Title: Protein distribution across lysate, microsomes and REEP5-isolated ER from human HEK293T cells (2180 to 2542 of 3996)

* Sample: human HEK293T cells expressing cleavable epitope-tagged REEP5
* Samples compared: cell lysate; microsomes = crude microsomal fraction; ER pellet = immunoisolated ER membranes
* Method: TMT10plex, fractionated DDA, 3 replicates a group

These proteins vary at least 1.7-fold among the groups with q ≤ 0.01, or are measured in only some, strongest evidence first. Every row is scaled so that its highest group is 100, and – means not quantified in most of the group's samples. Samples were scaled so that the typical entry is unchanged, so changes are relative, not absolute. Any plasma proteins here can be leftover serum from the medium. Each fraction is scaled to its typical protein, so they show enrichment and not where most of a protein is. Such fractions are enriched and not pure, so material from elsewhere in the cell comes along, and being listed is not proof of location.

gene_name	protein	cell lysate	microsomes	ER pellet
FAM83D	Protein FAM83D	100	79	42
SMARCB1	SWI/SNF-related matrix-associated actin-dependent regulator of chromatin subfamily B member 1	100	79	41
ABHD11	sn-1-specific diacylglycerol lipase ABHD11	69	36	100
TRIM39	E3 ubiquitin-protein ligase TRIM39	40	40	100
PPIL2	RING-type E3 ubiquitin-protein ligase PPIL2	100	78	37
ZNF275	Zinc finger protein 275	34	100	42
PCNA	Proliferating cell nuclear antigen	100	65	40
KRR1	KRR1 small subunit processome component homolog	30	100	33
FAM76A	Protein FAM76A	100	62	35
GTPBP3	5-taurinomethyluridine-[tRNA] synthase subunit GTPB3, mitochondrial	100	54	39
NEFM	Neurofilament medium polypeptide	28	100	41
EFHD2	EF-hand domain-containing protein D2	27	100	67
NOP53	Ribosome biogenesis protein NOP53	31	100	97
RBM12	RNA-binding protein 12	100	62	42
UBE2J1	Ubiquitin-conjugating enzyme E2 J1	39	94	100
GTF2H1	General transcription factor IIH subunit 1	100	74	38
PLD1	Phospholipase D1	41	57	100
HACL1	2-hydroxyacyl-CoA lyase 1	38	64	100
ZMIZ2	Zinc finger MIZ domain-containing protein 2	100	52	37
TFAM	Transcription factor A, mitochondrial	100	29	27
WDFY1	WD repeat and FYVE domain-containing protein 1	41	100	89
SRRT	Serrate RNA effector molecule homolog	100	69	35
EPHB2	Ephrin type-B receptor 2	27	50	100
CFL1	Cofilin-1	100	64	39
CTSD	Cathepsin D	38	54	100
ITSN1	Intersectin-1	100	54	38
TNPO2	Transportin-2	100	97	39
LONP1	Lon protease homolog, mitochondrial	93	35	100
ZNF317	Zinc finger protein 317	33	100	61
DGKD	Diacylglycerol kinase delta	28	65	100
ZNF445	Zinc finger protein 445	33	100	66
KCTD12	BTB/POZ domain-containing protein KCTD12	100	77	35
RPS23	Small ribosomal subunit protein uS12	29	100	49
LRPPRC	Leucine-rich PPR motif-containing protein, mitochondrial	100	33	46
NCDN	Neurochondrin	100	91	39
KYAT3	Kynurenine--oxoglutarate transaminase 3	100	61	41
CREBBP	CREB-binding protein	100	59	40
CA2	Carbonic anhydrase 2	100	88	42
CSTPP1	Centriolar satellite-associated tubulin polyglutamylase complex regulator 1	41	77	100
WDR18	WD repeat-containing protein 18	36	100	35
RAD23B	UV excision repair protein RAD23 homolog B	100	86	42
ZCCHC9	Zinc finger CCHC domain-containing protein 9	39	100	32
ANP32A	Acidic leucine-rich nuclear phosphoprotein 32 family member A	100	54	36
KARS1	Lysine--tRNA ligase	65	100	40
RPF1	Ribosome production factor 1	32	80	100
GLB1	Beta-galactosidase	35	58	100
STIP1	Stress-induced-phosphoprotein 1	74	100	38
ZNF326	DBIRD complex subunit ZNF326	39	100	28
CRAMP1	Protein cramped-like	59	100	35
GATB	Glutamyl-tRNA(Gln) amidotransferase subunit B, mitochondrial	100	33	63
KLC1	Kinesin light chain 1	100	65	42
URB1	Nucleolar pre-ribosomal-associated protein 1	34	54	100
EIF4A2	Eukaryotic initiation factor 4A-II	100	74	39
TRA2A	Transformer-2 protein homolog alpha	31	100	40
HSPA1L	Heat shock 70 kDa protein 1-like	37	41	100
ECT2	Protein ECT2	39	57	100
NSA2	Ribosome biogenesis protein NSA2 homolog	30	100	38
ACTR3B	Actin-related protein 3B	100	91	43
ACADM	Medium-chain specific acyl-CoA dehydrogenase, mitochondrial	100	30	40
VANGL2	Vang-like protein 2	36	62	100
GNG12	Guanine nucleotide-binding protein G(I)/G(S)/G(O) subunit gamma-12	44	100	29
XPO4	Exportin-4	100	66	42
MAP4K5	Mitogen-activated protein kinase kinase kinase kinase 5	100	65	39
MPHOSPH9	M-phase phosphoprotein 9	43	45	100
PC	Pyruvate carboxylase, mitochondrial	100	39	69
GINS2	DNA replication complex GINS protein PSF2	54	40	100
ATXN2	Ataxin-2	52	100	30
MAGED4	Melanoma-associated antigen D4	44	42	100
SPG21	Maspardin	38	100	49
MAP7D3	MAP7 domain-containing protein 3	100	78	42
RPL39	Large ribosomal subunit protein eL39	29	100	71
SZT2	KICSTOR complex protein SZT2	40	42	100
RNF123	E3 ubiquitin-protein ligase RNF123	100	73	40
VRK3	Serine/threonine-protein kinase VRK3	41	45	100
GPRC5B	G-protein coupled receptor family C group 5 member B	33	66	100
RALGPS2	Ras-specific guanine nucleotide-releasing factor RalGPS2	100	69	39
RPS6KA5	Ribosomal protein S6 kinase alpha-5	100	72	44
GPBP1L1	Vasculin-like protein 1	36	52	100
LRRFIP2	Leucine-rich repeat flightless-interacting protein 2	100	87	45
RTCB	RNA-splicing ligase RtcB homolog	100	89	40
ACIN1	Apoptotic chromatin condensation inducer in the nucleus	100	72	33
LAMP2	Lysosome-associated membrane glycoprotein 2	40	88	100
STAMBP	STAM-binding protein	100	72	42
LSM2	U6 snRNA-associated Sm-like protein LSm2	100	86	44
NDUFAF7	Protein arginine methyltransferase NDUFAF7, mitochondrial	100	31	65
STXBP2	Syntaxin-binding protein 2	49	100	36
PSMB3	Proteasome subunit beta type-3	59	100	41
TPD52L2	Tumor protein D54	39	51	100
GSK3A	Glycogen synthase kinase-3 alpha	100	88	43
GFM2	Ribosome-releasing factor 2, mitochondrial	70	38	100
FAM120B	Constitutive coactivator of peroxisome proliferator-activated receptor gamma	100	83	42
LDHB	L-lactate dehydrogenase B chain	100	81	39
AARS2	Alanine--tRNA ligase, mitochondrial	100	36	69
STAG1	Cohesin subunit SA-1	100	62	41
ZNF594	Zinc finger protein 594	36	63	100
SENP3	Sentrin-specific protease 3	36	100	61
INTS3	Integrator complex subunit 3	100	84	40
HSPA2	Heat shock-related 70 kDa protein 2	38	43	100
COPS3	COP9 signalosome complex subunit 3	100	67	42
GARS1	Glycine--tRNA ligase	100	64	36
RIPK1	Receptor-interacting serine/threonine-protein kinase 1	45	40	100
GNL2	Nucleolar GTP-binding protein 2	28	100	35
SCLY	Selenocysteine lyase	42	47	100
PACC1	Proton-activated chloride channel	36	85	100
PAF1	RNA polymerase II-associated factor 1 homolog	100	64	44
EIF2D	Eukaryotic translation initiation factor 2D	100	79	41
ATP5F1A	ATP synthase F(1) complex subunit alpha, mitochondrial	100	30	36
PSPC1	Paraspeckle component 1	100	53	41
SCAMP2	Secretory carrier-associated membrane protein 2	40	63	100
KIF2A	Kinesin-like protein KIF2A	100	70	43
POLR3B	DNA-directed RNA polymerase III subunit RPC2	100	93	46
SRSF12	Serine/arginine-rich splicing factor 12	33	100	99
GCAT	2-amino-3-ketobutyrate coenzyme A ligase, mitochondrial	100	37	64
LYAR	Cell growth-regulating nucleolar protein	30	100	37
MYBBP1A	Myb-binding protein 1A	30	100	40
STK3	Serine/threonine-protein kinase 3	42	46	100
TTC31	Tetratricopeptide repeat protein 31	35	49	100
ATAD1	Outer mitochondrial transmembrane helix translocase	34	35	100
MYL6	Myosin light polypeptide 6	100	64	37
SLC25A13	Electrogenic aspartate/glutamate antiporter SLC25A13, mitochondrial	100	25	40
GOT2	Aspartate aminotransferase, mitochondrial	100	37	40
CGGBP1	CGG triplet repeat-binding protein 1	47	40	100
NUP88	Nuclear pore complex protein Nup88	37	39	100
STXBP3	Syntaxin-binding protein 3	41	62	100
HYCC1	Hyccin	40	31	100
PNMA8A	Paraneoplastic antigen-like protein 8A	42	43	100
CHMP6	Charged multivesicular body protein 6	28	67	100
PPM1F	Protein phosphatase 1F	100	63	41
ARHGEF10	Rho guanine nucleotide exchange factor 10	100	67	40
RBM25	RNA-binding protein 25	100	56	35
ARID3A	AT-rich interactive domain-containing protein 3A	61	41	100
PRMT6	Protein arginine N-methyltransferase 6	100	90	39
IARS2	Isoleucine--tRNA ligase, mitochondrial	100	33	73
ANK2	Ankyrin-2	100	59	40
FUNDC2	FUN14 domain-containing protein 2	39	44	100
DIMT1	Dimethyladenosine transferase	33	100	54
PACSIN2	Protein kinase C and casein kinase substrate in neurons protein 2	100	58	40
MYL6B	Myosin light chain 6B	100	76	41
TTC5	Tetratricopeptide repeat protein 5	46	49	100
NDUFAF5	Arginine-hydroxylase NDUFAF5, mitochondrial	35	100	34
RUFY3	Protein RUFY3	100	85	42
TBCK	TBC domain-containing protein kinase-like protein	100	80	41
SLIRP	SRA stem-loop-interacting RNA-binding protein, mitochondrial	100	33	60
NCAPG	Condensin complex subunit 3	100	69	41
CMSS1	Protein CMSS1	40	100	49
RBMX2	RNA-binding motif protein, X-linked 2	60	100	32
GZF1	GDNF-inducible zinc finger protein 1	34	68	100
TMEM135	Transmembrane protein 135	41	54	100
FCSK	L-fucose kinase	42	41	100
PRDX6	Peroxiredoxin-6	100	86	43
ZMAT2	Zinc finger matrin-type protein 2	100	89	34
UTP3	Something about silencing protein 10	33	100	35
PAFAH1B3	Platelet-activating factor acetylhydrolase IB subunit alpha1	94	100	42
MCAT	Malonyl-CoA-acyl carrier protein transacylase, mitochondrial	100	36	35
ZBTB40	Zinc finger and BTB domain-containing protein 40	100	50	39
CALM1	Calmodulin-1	100	89	39
TBC1D8B	TBC1 domain family member 8B	100	92	34
RBM27	RNA-binding protein 27	100	76	41
DNAJC21	DnaJ homolog subfamily C member 21	100	78	38
CWF19L1	CWF19-like protein 1	100	87	45
STK32C	Serine/threonine-protein kinase 32C	59	29	100
RRP1B	Ribosomal RNA processing protein 1 homolog B	35	100	30
DDX50	ATP-dependent RNA helicase DDX50	33	100	33
NHERF1	Na(+)/H(+) exchange regulatory cofactor NHE-RF1	100	73	43
RPP30	Ribonuclease P protein subunit p30	62	100	40
CD47	Leukocyte surface antigen CD47	26	73	100
ADIPOR1	Adiponectin receptor protein 1	32	100	58
FARSB	Phenylalanine--tRNA ligase beta subunit	100	81	42
PSME1	Proteasome activator complex subunit 1	56	100	36
HNRNPUL1	Heterogeneous nuclear ribonucleoprotein U-like protein 1	45	100	34
TLK1	Serine/threonine-protein kinase tousled-like 1	100	62	44
RNF167	E3 ubiquitin-protein ligase RNF167	31	80	100
EIF4A1	Eukaryotic initiation factor 4A-I	100	64	40
CFAP298	Cilia- and flagella-associated protein 298	100	61	42
COG3	Conserved oligomeric Golgi complex subunit 3	80	100	42
NT5DC2	5'-nucleotidase domain-containing protein 2	100	42	48
ATF7IP	Activating transcription factor 7-interacting protein 1	100	65	40
IQCE	IQ domain-containing protein E	53	100	35
YWHAE	14-3-3 protein epsilon	100	67	40
GRPEL1	GrpE protein homolog 1, mitochondrial	100	35	45
PFKFB3	6-phosphofructo-2-kinase/fructose-2,6-bisphosphatase 3	100	66	44
MRPL48	Large ribosomal subunit protein mL48	100	52	36
CNOT3	CCR4-NOT transcription complex subunit 3	92	100	41
RNASEL	2-5A-dependent ribonuclease	100	74	39
WDR76	WD repeat-containing protein 76	34	66	100
PDHX	Pyruvate dehydrogenase protein X component, mitochondrial	100	89	32
EARS2	Nondiscriminating glutamyl-tRNA synthetase EARS2, mitochondrial	100	34	67
EEF1D	Elongation factor 1-delta	100	90	41
ZC3H10	Zinc finger CCCH domain-containing protein 10	53	100	26
DFFB	DNA fragmentation factor subunit beta	100	51	40
ZC3H14	Zinc finger CCCH domain-containing protein 14	48	100	30
E2F5	Transcription factor E2F5	100	66	40
NDUFAF2	NADH dehydrogenase [ubiquinone] 1 alpha subcomplex assembly factor 2	62	37	100
KNOP1	Lysine-rich nucleolar protein 1	30	100	43
CBFB	Core-binding factor subunit beta	100	56	43
PYGL	Glycogen phosphorylase, liver form	100	97	41
RYR3	Ryanodine receptor 3	100	95	45
CEP97	Centrosomal protein of 97 kDa	45	60	100
CLIC1	Chloride intracellular channel protein 1	100	65	31
DNAJB6	DnaJ homolog subfamily B member 6	40	60	100
BOP1	Ribosome biogenesis protein BOP1	31	100	46
LIMD2	LIM domain-containing protein 2	42	100	41
TPP2	Tripeptidyl-peptidase 2	54	100	34
UNC5B	Netrin receptor UNC5B	38	71	100
LATS1	Serine/threonine-protein kinase LATS1	100	58	43
GART	Trifunctional purine biosynthetic protein adenosine-3	100	78	41
UBE2N	Ubiquitin-conjugating enzyme E2 N	100	85	44
POLA2	DNA polymerase alpha subunit B	100	57	37
GIT1	ARF GTPase-activating protein GIT1	51	100	29
FXN	Frataxin, mitochondrial	100	32	69
PRRC1	Protein PRRC1	39	100	61
PRKAR1B	cAMP-dependent protein kinase type I-beta regulatory subunit	100	33	26
ZFP64	Zinc finger protein 64	35	45	100
PALLD	Palladin	57	43	100
SON	Protein SON	32	100	34
POLE	DNA polymerase epsilon catalytic subunit A	100	75	42
TRA2B	Transformer-2 protein homolog beta	35	100	30
PAPSS2	Bifunctional 3'-phosphoadenosine 5'-phosphosulfate synthase 2	58	43	100
ABAT	4-aminobutyrate aminotransferase, mitochondrial	100	36	55
AK3	GTP:AMP phosphotransferase AK3, mitochondrial	100	33	43
DDX21	Nucleolar RNA helicase 2	30	100	50
NECTIN3	Nectin-3	39	65	100
FNTB	Protein farnesyltransferase subunit beta	100	63	43
MEF2C	Myocyte-specific enhancer factor 2C	100	71	44
UCHL5	Ubiquitin carboxyl-terminal hydrolase isozyme L5	63	100	44
SUOX	Sulfite oxidase, mitochondrial	100	53	40
PSMB7	Proteasome subunit beta type-7	52	100	47
EIF3B	Eukaryotic translation initiation factor 3 subunit B	100	89	43
PGM1	Phosphoglucomutase-1	100	80	43
DIP2B	Disco-interacting protein 2 homolog B	100	94	46
DDX20	Probable ATP-dependent RNA helicase DDX20	40	100	50
ATP1A3	Sodium/potassium-transporting ATPase subunit alpha-3	29	69	100
EXOSC7	Exosome complex component RRP42	38	42	100
RHOG	Rho-related GTP-binding protein RhoG	27	63	100
ACOT13	Acyl-coenzyme A thioesterase 13	100	33	40
LRRC8D	Volume-regulated anion channel subunit LRRC8D	54	31	100
GPR89A	Golgi pH regulator A	42	42	100
PCYT2	Ethanolamine-phosphate cytidylyltransferase	100	67	37
PSMD14	26S proteasome non-ATPase regulatory subunit 14	38	68	100
SLC23A2	Solute carrier family 23 member 2	40	40	100
HNRNPD	Heterogeneous nuclear ribonucleoprotein D0	64	100	28
HCFC2	Host cell factor 2	100	69	43
RAVER1	Ribonucleoprotein PTB-binding 1	41	44	100
NEK4	Serine/threonine-protein kinase Nek4	72	100	33
EIF5B	Eukaryotic translation initiation factor 5B	100	69	41
MRPL46	Large ribosomal subunit protein mL46	100	48	36
EPS15L1	Epidermal growth factor receptor substrate 15-like 1	100	65	42
METTL17	Ribosome assembly protein METTL17, mitochondrial	72	39	100
UBAP2L	Ubiquitin-associated protein 2-like	100	72	41
EPHA4	Ephrin type-A receptor 4	37	50	100
PPP2R2A	Serine/threonine-protein phosphatase 2A 55 kDa regulatory subunit B alpha isoform	100	100	46
NUP62	Nuclear pore glycoprotein p62	35	42	100
VAMP7	Vesicle-associated membrane protein 7	39	100	88
IDH3B	Isocitrate dehydrogenase [NAD] subunit beta, mitochondrial	100	34	40
RSL1D1	Ribosomal L1 domain-containing protein 1	30	100	54
ILKAP	Integrin-linked kinase-associated serine/threonine phosphatase 2C	100	79	43
BUD23	18S rRNA (guanine-N(7))-methyltransferase	91	100	40
PAK1IP1	p21-activated protein kinase-interacting protein 1	32	100	40
PRPF4	U4/U6 small nuclear ribonucleoprotein Prp4	75	100	42
DNAJC9	DnaJ homolog subfamily C member 9	42	100	38
SEZ6L2	Seizure 6-like protein 2	42	84	100
ARG2	Arginase-2, mitochondrial	100	37	49
MRM3	rRNA methyltransferase 3, mitochondrial	100	37	40
LENG1	Leukocyte receptor cluster member 1	29	100	64
HOMER1	Homer protein homolog 1	100	57	43
KMT2C	Histone-lysine N-methyltransferase 2C	52	42	100
SNRPD1	Small nuclear ribonucleoprotein Sm D1	71	100	31
RARS2	Probable arginine--tRNA ligase, mitochondrial	100	39	58
KIF13A	Kinesin-like protein KIF13A	100	82	44
TLE1	Transducin-like enhancer protein 1	100	58	42
THNSL1	Threonine synthase-like 1	100	78	39
GNL3	Guanine nucleotide-binding protein-like 3	32	100	43
EIF4B	Eukaryotic translation initiation factor 4B	100	67	42
RNF14	E3 ubiquitin-protein ligase RNF14	100	44	37
ARCN1	Coatomer subunit delta	100	80	44
CLTB	Clathrin light chain B	79	100	37
ARFIP2	Arfaptin-2	100	76	38
CCT6A	T-complex protein 1 subunit zeta	65	100	43
GRHPR	Glyoxylate reductase/hydroxypyruvate reductase	53	40	100
TMSB10	Thymosin beta-10	100	42	53
USP1	Ubiquitin carboxyl-terminal hydrolase 1	100	70	42
RPS6KA4	Ribosomal protein S6 kinase alpha-4	100	72	47
CHMP1A	Charged multivesicular body protein 1a	46	46	100
SPRYD4	SPRY domain-containing protein 4	99	41	100
PYM1	Partner of Y14 and mago	36	88	100
AMPH	Amphiphysin	100	58	39
BRD2	Bromodomain-containing protein 2	58	43	100
TRIM27	Zinc finger protein RFP	39	68	100
ZFP91	E3 ubiquitin-protein ligase ZFP91	69	100	35
RBX1	E3 ubiquitin-protein ligase RBX1	100	90	43
ARFGEF1	Brefeldin A-inhibited guanine nucleotide-exchange protein 1	100	60	41
PGM2	Phosphopentomutase	100	73	40
PVR	Poliovirus receptor	24	60	100
ASXL1	Polycomb group protein ASXL1	40	67	100
CDKN2C	Cyclin-dependent kinase 4 inhibitor C	100	66	36
CACTIN	Splicing factor Cactin	100	98	37
CBR3	Carbonyl reductase [NADPH] 3	100	88	43
UBN1	Ubinuclein-1	63	100	41
FMR1	Fragile X messenger ribonucleoprotein 1	88	100	34
FCHO2	F-BAR domain only protein 2	100	62	41
HNRNPC	Heterogeneous nuclear ribonucleoproteins C1/C2	28	100	44
ARL15	ADP-ribosylation factor-like protein 15	35	64	100
PUM3	Pumilio homolog 3	37	100	29
TAOK1	Serine/threonine-protein kinase TAO1	47	53	100
CASP2	Caspase-2	100	57	32
METTL2A	tRNA N(3)-cytidine methyltransferase METTL2A	100	65	44
RWDD4	RWD domain-containing protein 4	100	72	41
OAT	Ornithine aminotransferase, mitochondrial	100	37	67
PRMT7	Protein arginine N-methyltransferase 7	100	68	43
EIF3D	Eukaryotic translation initiation factor 3 subunit D	100	95	46
MSI2	RNA-binding protein Musashi homolog 2	30	100	49
TULP3	Tubby-related protein 3	94	100	44
MELTF	Melanotransferrin	38	66	100
TRPM4	Transient receptor potential cation channel subfamily M member 4	34	100	80
TNPO1	Transportin-1	100	93	43
CEP78	Centrosomal protein of 78 kDa	46	100	77
HSPA6	Heat shock 70 kDa protein 6	40	40	100
CAPZB	F-actin-capping protein subunit beta	59	100	34
RTF2	Replication termination factor 2	100	83	40
ASH2L	Set1/Ash2 histone methyltransferase complex subunit ASH2	100	82	44
ATP9B	Probable phospholipid-transporting ATPase IIB	100	82	41
ATP5F1B	ATP synthase F(1) complex subunit beta, mitochondrial	100	36	32
LAMTOR2	Ragulator complex protein LAMTOR2	39	100	50
AGGF1	Angiogenic factor with G patch and FHA domains 1	100	68	45
MRPS18A	Large ribosomal subunit protein mL66	100	48	34
TMOD3	Tropomodulin-3	35	100	66
MAEA	E3 ubiquitin-protein transferase MAEA	76	100	41
PPP2R2D	Serine/threonine-protein phosphatase 2A 55 kDa regulatory subunit B delta isoform	100	96	46
MED15	Mediator of RNA polymerase II transcription subunit 15	100	89	42
DIS3L	DIS3-like exonuclease 1	100	86	47
MYCBP2	E3 ubiquitin-protein ligase MYCBP2	44	100	81
PELI1	E3 ubiquitin-protein ligase pellino homolog 1	42	69	100
CCDC12	Coiled-coil domain-containing protein 12	35	100	50
STARD3	StAR-related lipid transfer protein 3	42	77	100
CWC25	Pre-mRNA-splicing factor CWC25 homolog	49	100	34
CZIB	CXXC motif containing zinc binding protein	100	77	44
NUDT9	ADP-ribose pyrophosphatase, mitochondrial	43	45	100
PDHA1	Pyruvate dehydrogenase E1 component subunit alpha, somatic form, mitochondrial	100	40	42
TDRKH	Tudor and KH domain-containing protein	53	37	100
ERCC3	General transcription and DNA repair factor IIH helicase/translocase subunit XPB	100	72	40
HNRNPCL1	Heterogeneous nuclear ribonucleoprotein C-like 1	30	100	50
ZBTB48	Zinc finger and BTB domain-containing protein 48	37	100	37
SCRIB	Protein scribble homolog	90	100	41
PTAR1	Protein prenyltransferase alpha subunit repeat-containing protein 1	100	45	35
GMNN	Geminin	100	68	44
PTGES3	Prostaglandin E synthase 3	100	58	41
WNK1	Serine/threonine-protein kinase WNK1	100	63	45
RALY	RNA-binding protein Raly	31	100	47
CTU1	Cytoplasmic tRNA 2-thiolation protein 1	100	70	45
PI4KA	Phosphatidylinositol 4-kinase alpha	63	100	46
NEMF	Ribosome quality control complex subunit NEMF	100	62	44
TSPYL1	Testis-specific Y-encoded-like protein 1	39	100	95
ADRM1	Proteasomal ubiquitin receptor ADRM1	81	100	42
MAP3K6	Mitogen-activated protein kinase kinase kinase 6	49	45	100
SDK2	Protein sidekick-2	32	61	100
NADK2	NAD kinase 2, mitochondrial	100	41	88
HSP90AB1	Heat shock protein HSP 90-beta	100	51	44
LSR	Lipolysis-stimulated lipoprotein receptor	35	93	100
COX5A	Cytochrome c oxidase subunit 5A, mitochondrial	100	35	38
BUB3	Mitotic checkpoint protein BUB3	100	73	41
DDR1	Epithelial discoidin domain-containing receptor 1	46	54	100
RRS1	Ribosome biogenesis regulatory protein homolog	32	100	34
ACTR8	Actin-related protein 8	48	51	100